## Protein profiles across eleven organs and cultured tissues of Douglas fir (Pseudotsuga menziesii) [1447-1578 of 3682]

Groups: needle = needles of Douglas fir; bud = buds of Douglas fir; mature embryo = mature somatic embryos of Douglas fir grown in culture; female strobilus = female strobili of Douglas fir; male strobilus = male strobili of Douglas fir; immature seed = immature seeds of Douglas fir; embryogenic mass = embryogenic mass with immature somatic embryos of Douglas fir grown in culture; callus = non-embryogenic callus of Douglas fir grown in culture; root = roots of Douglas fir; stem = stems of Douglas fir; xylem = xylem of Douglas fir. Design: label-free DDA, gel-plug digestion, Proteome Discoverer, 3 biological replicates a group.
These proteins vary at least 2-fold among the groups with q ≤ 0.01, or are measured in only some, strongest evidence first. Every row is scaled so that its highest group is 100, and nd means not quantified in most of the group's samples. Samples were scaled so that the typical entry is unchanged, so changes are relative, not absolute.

id,description,needle,bud,mature embryo,female strobilus,male strobilus,immature seed,embryogenic mass,callus,root,stem,xylem
PSME_00001062-RA,"aspartate carbamoyltransferase, chloroplastic",21,6,28,3,3,8,40,100,4,4,20
PSME_00018254-RA,"oleoyl-acyl carrier protein thioesterase, chloroplastic",18,7,9,12,100,10,7,nd,9,nd,4
PSME_00016267-RA,18 kDa seed maturation protein,nd,<1,12,nd,100,nd,nd,nd,nd,nd,nd
PSME_00032043-RA,Mitochondrial ATP synthase subunit G protein,12,7,16,19,10,40,38,66,34,29,100
PSME_00028418-RA,(R)-mandelonitrile lyase-like isoform X1,100,30,nd,41,10,nd,4,7,9,45,nd
PSME_00029181-RA,retinol dehydrogenase 12-like isoform X1,24,nd,7,nd,20,100,35,2,nd,5,32
PSME_00048026-RA,"protease Do-like 1, chloroplastic isoform X1",100,6,nd,7,4,nd,nd,nd,nd,12,nd
PSME_00009871-RA,"aspartate aminotransferase, chloroplastic",100,<1,nd,nd,nd,8,<1,nd,nd,nd,nd
PSME_00015638-RA,vacuolar protein sorting-associated protein 4B-like,26,100,40,61,90,15,47,18,100,29,6
PSME_00005905-RA,serine carboxypeptidase-like protein,29,22,31,27,60,44,26,25,12,31,100
PSME_00005399-RA,glutamine--tRNA ligase,51,46,17,55,51,100,38,19,34,45,4
PSME_00020471-RA,40S ribosomal protein S6,8,21,15,32,17,100,29,2,22,4,nd
PSME_00042988-RA,"acyl-coenzyme A oxidase 3, peroxisomal-like",66,17,nd,10,17,nd,42,100,7,18,nd
PSME_00009109-RA,dynamin-related protein 3A-like,27,74,25,100,74,4,64,27,86,41,nd
PSME_00022513-RA,pectinesterase,nd,nd,nd,nd,32,nd,3,98,100,nd,nd
PSME_00008159-RA,"dolichyl-diphosphooligosaccharide--protein glycosyltransferase subunit 2, partial",11,17,26,41,33,100,56,35,21,20,14
PSME_00048801-RA,probable bifunctional methylthioribulose-1-phosphate dehydratase/enolase-phosphatase E1 1 isoform X2,100,17,20,22,16,19,22,28,13,58,48
PSME_00035873-RA,"linoleate 13S-lipoxygenase 3-1, chloroplastic-like",100,8,6,9,3,2,3,nd,4,12,nd
PSME_00023326-RA,serine carboxypeptidase-like 45,nd,nd,16,nd,nd,nd,100,3,1,2,nd
PSME_00007616-RA,40S ribosomal protein SA,12,32,41,12,45,30,100,23,29,33,92
PSME_00047708-RA,universal stress protein A-like protein,23,18,76,7,20,48,5,38,38,73,100
PSME_00026338-RA,Uncharacterized protein TCM_006340,nd,40,14,73,100,16,74,13,50,14,32
PSME_00017914-RA,acyl-CoA-binding domain-containing protein 4-like isoform X3,25,32,16,59,100,65,36,22,60,19,11
PSME_00044223-RA,cinnamoyl-CoA reductase 1,16,18,2,100,10,2,3,nd,21,30,29
PSME_00017034-RA,40S ribosomal protein S12-like,64,100,68,76,89,26,10,8,46,67,25
PSME_00011213-RA,probable beta-D-xylosidase 2,28,6,nd,6,6,nd,nd,nd,nd,65,100
PSME_00047600-RA,"glucan endo-1,3-beta-glucosidase 3 isoform X2",nd,42,49,28,5,nd,38,100,54,14,26
PSME_00025165-RA,"DAG protein, chloroplastic-like",nd,1,4,nd,nd,nd,100,1,nd,nd,nd
PSME_00006277-RA,LOW QUALITY PROTEIN: acidic leucine-rich nuclear phosphoprotein 32-related protein-like,24,100,57,49,48,11,23,31,44,44,73
PSME_00028587-RA,"GDP-mannose-3',5'-epimerase",16,10,9,15,9,11,19,53,100,14,9
PSME_00013250-RA,heterogeneous nuclear ribonucleoprotein Q isoform X2,4,8,100,14,nd,13,23,20,nd,2,nd
PSME_00044683-RA,ran-binding protein 10-like isoform X2,42,100,81,37,73,21,74,66,45,37,7
PSME_00008482-RA,3-oxoacyl-synthase III,11,34,31,48,100,35,26,12,39,10,23
PSME_00002449-RA,60S ribosomal protein L7-2,70,78,64,76,20,100,26,8,64,33,nd
PSME_00020389-RA,peroxidase 4-like,nd,nd,nd,nd,3,nd,nd,nd,nd,8,100
PSME_00017878-RA,KH domain-containing protein At5g56140 isoform X1,50,52,42,36,21,33,100,64,71,52,6
PSME_00021849-RA,glycine-rich protein DOT1,nd,nd,53,nd,2,5,100,23,nd,nd,nd
PSME_00005581-RA,probable galactinol--sucrose galactosyltransferase 2,10,6,18,nd,5,nd,37,100,11,4,nd
PSME_00003132-RA,stem-specific protein TSJT1,27,nd,61,8,100,13,33,nd,6,3,12
PSME_00043823-RA,mavicyanin-like,nd,nd,3,nd,27,nd,nd,28,100,nd,nd
PSME_00040367-RA,U2 small nuclear ribonucleoprotein A' isoform X2,21,32,32,14,15,19,18,13,100,18,29
PSME_00023313-RA,"copper chaperone for superoxide dismutase, chloroplastic isoform X1",100,17,6,27,13,nd,25,12,30,47,87
PSME_00044511-RA,UBP1-associated protein 2C,6,15,100,5,62,5,80,68,8,63,32
PSME_00004321-RA,probable phenylalanine--tRNA ligase beta subunit,18,9,100,3,10,8,41,nd,3,3,4
PSME_00005111-RA,peroxidase 5,nd,nd,nd,nd,nd,nd,nd,2,nd,9,100
PSME_00032957-RA,"ribulose-phosphate 3-epimerase, cytoplasmic isoform",54,23,24,19,27,31,6,25,41,45,100
PSME_00023315-RA,"copper chaperone for superoxide dismutase, chloroplastic",100,51,6,nd,52,14,43,15,53,73,82
PSME_00031388-RA,probable prolyl 4-hydroxylase 3,13,38,13,37,100,nd,21,8,55,39,41
PSME_00014943-RA,endoglucanase 3-like isoform X1,nd,55,7,100,16,21,7,4,2,4,nd
PSME_00011005-RA,importin beta-like SAD2,58,75,10,67,51,100,51,14,44,31,5
PSME_00018575-RA,KH domain-containing protein At4g18375,55,100,45,48,41,16,44,28,34,52,37
PSME_00007228-RA,pumilio homolog 2-like,nd,32,76,35,24,20,62,100,52,5,9
PSME_00031660-RA,subtilisin-like protease SBT3.5,2,17,2,4,6,nd,nd,7,37,100,54
PSME_00002652-RA,probable inositol oxygenase,100,6,nd,nd,1,nd,nd,83,nd,nd,nd
PSME_00019645-RA,"BSD domain-containing protein, putative isoform 1",5,30,17,49,100,nd,21,33,95,28,66
PSME_00053923-RA,"lipoamide acyltransferase component of branched-chain alpha-keto acid dehydrogenase complex, mitochondrial isoform X2",52,19,80,10,37,38,78,100,12,23,8
PSME_00025936-RA,"glucose-6-phosphate/phosphate translocator 2, chloroplastic-like",4,24,60,35,6,90,100,45,5,5,23
PSME_00045638-RA,60S ribosomal protein L13-1,8,20,19,nd,nd,100,37,8,24,5,nd
PSME_00015876-RA,peptidyl-prolyl cis-trans isomerase CYP22,56,100,42,56,79,8,53,36,50,48,78
PSME_00043197-RA,ras-related protein RABA5c-like,8,19,51,13,26,nd,100,71,16,13,7
PSME_00007364-RA,glycine-rich protein DOT1,nd,4,55,nd,18,22,100,75,nd,nd,nd
PSME_00005876-RA,protein transport protein SEC31 homolog B,nd,15,72,13,55,51,80,100,23,63,52
PSME_00048339-RA,small heat shock protein,4,43,33,42,73,100,18,16,51,11,10
PSME_00028016-RA,2-alkenal reductase (NADP(+)-dependent)-like,100,6,2,nd,5,14,12,23,4,16,nd
PSME_00012746-RA,uninformative,100,nd,91,3,49,nd,nd,nd,2,nd,nd
PSME_00001918-RA,serine/threonine-protein phosphatase 2A 65 kDa regulatory subunit A beta isoform,8,10,6,25,22,68,65,100,33,29,23
PSME_00049527-RA,eukaryotic initiation factor 4A-14,5,20,31,35,20,35,100,36,13,10,7
PSME_00013765-RA,"aldehyde dehydrogenase family 2 member B4, mitochondrial-like",100,16,10,14,45,23,18,24,33,33,36
PSME_00005939-RA,calnexin homolog,22,41,70,31,70,100,41,38,35,18,10
PSME_00040454-RA,polyadenylation and cleavage factor homolog 4 isoform X3,nd,6,57,100,nd,nd,36,39,26,nd,nd
PSME_00032420-RA,pirin-like protein isoform X3,32,6,nd,nd,100,nd,5,nd,27,nd,nd
PSME_00007495-RA,bifunctional epoxide hydrolase 2,100,11,9,7,8,26,8,32,9,53,87
PSME_00028352-RA,seed biotin-containing protein SBP65,3,3,100,nd,10,38,<1,<1,nd,7,nd
PSME_00037720-RA,peroxidase 12-like,nd,100,nd,36,nd,nd,nd,4,nd,1,nd
PSME_00007787-RA,"malonyl-CoA-acyl carrier protein transacylase, mitochondrial",21,26,68,37,100,45,24,43,23,12,29
PSME_00048624-RA,transmembrane emp24 domain-containing protein p24beta3,13,47,30,41,63,72,36,14,33,40,100
PSME_00049689-RA,cationic peroxidase 1-like,4,nd,2,nd,nd,nd,nd,nd,nd,nd,100
PSME_00000788-RA,,18,63,66,48,29,17,100,51,44,19,28
PSME_00053002-RA,not_annotated,10,31,100,29,48,42,15,12,19,17,11
PSME_00030812-RA,26S proteasome non-ATPase regulatory subunit 8 homolog A,nd,13,2,20,29,74,25,100,53,17,23
PSME_00050490-RA,"photosystem I reaction center subunit IV, chloroplastic-like",100,2,nd,2,nd,nd,nd,nd,nd,17,nd
PSME_00037696-RA,Dihydrolipoamide acetyltransferase component of pyruvate dehydrogenase isoform 3,29,24,12,26,26,26,12,28,29,30,100
PSME_00024602-RA,patellin-3,18,20,12,6,10,5,100,17,21,22,nd
PSME_00045496-RA,"3-oxo-Delta(4,5)-steroid 5-beta-reductase",48,3,nd,nd,5,34,17,95,100,3,66
PSME_00011674-RA,haloacid dehalogenase-like hydrolase,48,13,20,13,22,100,44,75,15,21,10
PSME_00035440-RA,ubiquitin-like modifier-activating enzyme 5 isoform X1,100,30,19,13,nd,11,3,15,4,63,nd
PSME_00027175-RA,hydroxymethylglutaryl-CoA synthase-like isoform X2,100,33,28,53,52,13,38,32,71,14,21
PSME_00011543-RA,uninformative,100,4,45,12,9,33,8,58,nd,44,88
PSME_00024378-RA,proteasome subunit alpha type-6,nd,18,100,7,11,nd,37,88,36,20,nd
PSME_00011120-RA,peroxisomal fatty acid beta-oxidation multifunctional protein AIM1-like,80,22,33,19,21,94,56,100,12,30,7
PSME_00002123-RA,DNA damage-binding protein 1,6,18,63,16,16,44,100,63,9,27,6
PSME_00005113-RA,Peroxidase 5,10,4,2,4,8,9,3,3,nd,23,100
PSME_00000479-RA,"DNA helicase, TBP-interacting protein",23,24,100,6,18,49,47,55,17,20,nd
PSME_00038382-RA,PLASMODESMATA CALLOSE-BINDING PROTEIN 4,nd,nd,64,nd,nd,nd,3,100,5,nd,nd
PSME_00010934-RA,peptidyl-prolyl cis-trans isomerase CYP40,11,100,27,78,38,6,58,nd,22,8,nd
PSME_00002673-RA,sister chromatid cohesion 1 protein 4,nd,52,nd,100,31,10,6,99,25,99,70
PSME_00034275-RA,dnaJ protein P58IPK homolog,100,22,23,11,21,66,31,14,39,46,nd
PSME_00040927-RA,CAMP-regulated phosphoprotein 19-related protein isoform 1,12,68,15,62,100,30,20,11,74,56,34
PSME_00002625-RA,acyl-CoA-binding domain-containing protein 1-like,nd,9,91,32,58,100,23,31,17,14,9
PSME_00027427-RA,protein MATERNALLY EXPRESSED GENE 5-like,nd,52,nd,60,nd,100,20,5,26,nd,nd
PSME_00018920-RA,"2-oxoglutarate dehydrogenase, mitochondrial-like",50,31,84,59,17,100,98,56,32,56,6
PSME_00013947-RA,hsp70-Hsp90 organizing protein 3,100,20,25,11,13,31,12,11,20,25,13
PSME_00015940-RA,glutathione S-transferase L3-like,33,13,nd,14,24,60,49,60,100,34,27
PSME_00018767-RA,acetyl-CoA carboxylase beta subunit (chloroplast),4,6,25,14,35,100,40,20,15,5,nd
PSME_00009560-RA,"probable fructokinase-6, chloroplastic",54,39,12,67,31,34,47,66,100,37,33
PSME_00001605-RA,40S ribosomal protein S8-like,19,18,13,18,15,100,46,7,31,8,nd
PSME_00045874-RA,secreted protein,nd,nd,78,nd,5,100,nd,nd,nd,nd,nd
PSME_00005428-RA,glycerophosphodiester phosphodiesterase GDPDL6,20,31,28,28,10,nd,15,100,8,18,51
PSME_00002595-RA,"3-methyl-2-oxobutanoate hydroxymethyltransferase 1, mitochondrial-like",100,12,65,nd,7,14,21,40,6,31,48
PSME_00007238-RA,embryonic protein DC-8-like,11,15,71,13,100,69,44,7,11,7,nd
PSME_00006022-RA,"uncharacterized methyltransferase At2g41040, chloroplastic",82,nd,nd,6,nd,nd,3,9,100,16,4
PSME_00024130-RA,mannosylglycoprotein endo-beta-mannosidase-like,13,25,18,20,19,18,15,27,19,24,100
PSME_00016954-RA,LOW QUALITY PROTEIN: probable calcium-binding protein CML49,nd,nd,41,nd,10,67,39,21,nd,31,100
PSME_00033236-RA,NADH dehydrogenase,45,14,14,23,37,25,11,20,43,48,100
PSME_00015665-RA,IAA-amino acid hydrolase ILR1-like 5 isoform X1,nd,nd,62,6,27,nd,100,74,96,10,nd
PSME_00022060-RA,UDP-glucuronic acid decarboxylase 6-like,5,26,10,55,100,23,15,7,20,5,5
PSME_00039505-RA,xylulose kinase-like isoform X3,50,27,37,34,21,19,49,100,7,47,75
PSME_00038868-RA,beta-ureidopropionase,100,11,28,6,56,75,24,85,32,40,4
PSME_00002905-RA,heparanase-like protein 3,3,4,nd,nd,3,nd,nd,2,nd,35,100
PSME_00044756-RA,cysteine proteinase inhibitor 12-like,16,20,82,11,28,44,11,41,75,35,100
PSME_00047454-RA,peroxidase A2-like,100,nd,nd,nd,nd,65,50,nd,30,6,17
PSME_00001496-RA,cyclase-associated protein 1,17,49,41,54,100,19,53,49,93,38,78
PSME_00022451-RA,adenosylhomocysteinase,19,12,8,50,49,26,98,100,39,26,10
PSME_00016661-RA,EXORDIUM like 2,nd,5,22,nd,50,nd,35,34,6,99,100
PSME_00014395-RA,"ATPase 10, plasma membrane-type",13,43,20,100,12,nd,4,17,95,56,24
PSME_00038053-RA,"magnesium-chelatase subunit ChlH, chloroplastic-like",100,9,20,60,nd,nd,12,18,4,5,nd
PSME_00012288-RA,serine carboxypeptidase-like 42,40,17,7,20,100,20,13,62,20,25,nd
PSME_00048747-RA,putative methyltransferase DDB_G0268948,5,46,3,26,22,nd,100,24,9,6,nd
PSME_00045964-RA,isoflavone reductase-like protein,nd,nd,4,4,100,nd,nd,nd,2,nd,nd
PSME_00027090-RA,"dihydrolipoyllysine-residue succinyltransferase component of 2-oxoglutarate dehydrogenase complex 2, mitochondrial",40,20,14,17,27,16,14,28,24,45,100
PSME_00030837-RA,vacuolar-processing enzyme,5,6,29,10,24,nd,100,58,50,nd,nd
PSME_00010362-RA,"alpha-glucan water dikinase, chloroplastic",81,31,100,38,38,40,13,16,40,66,13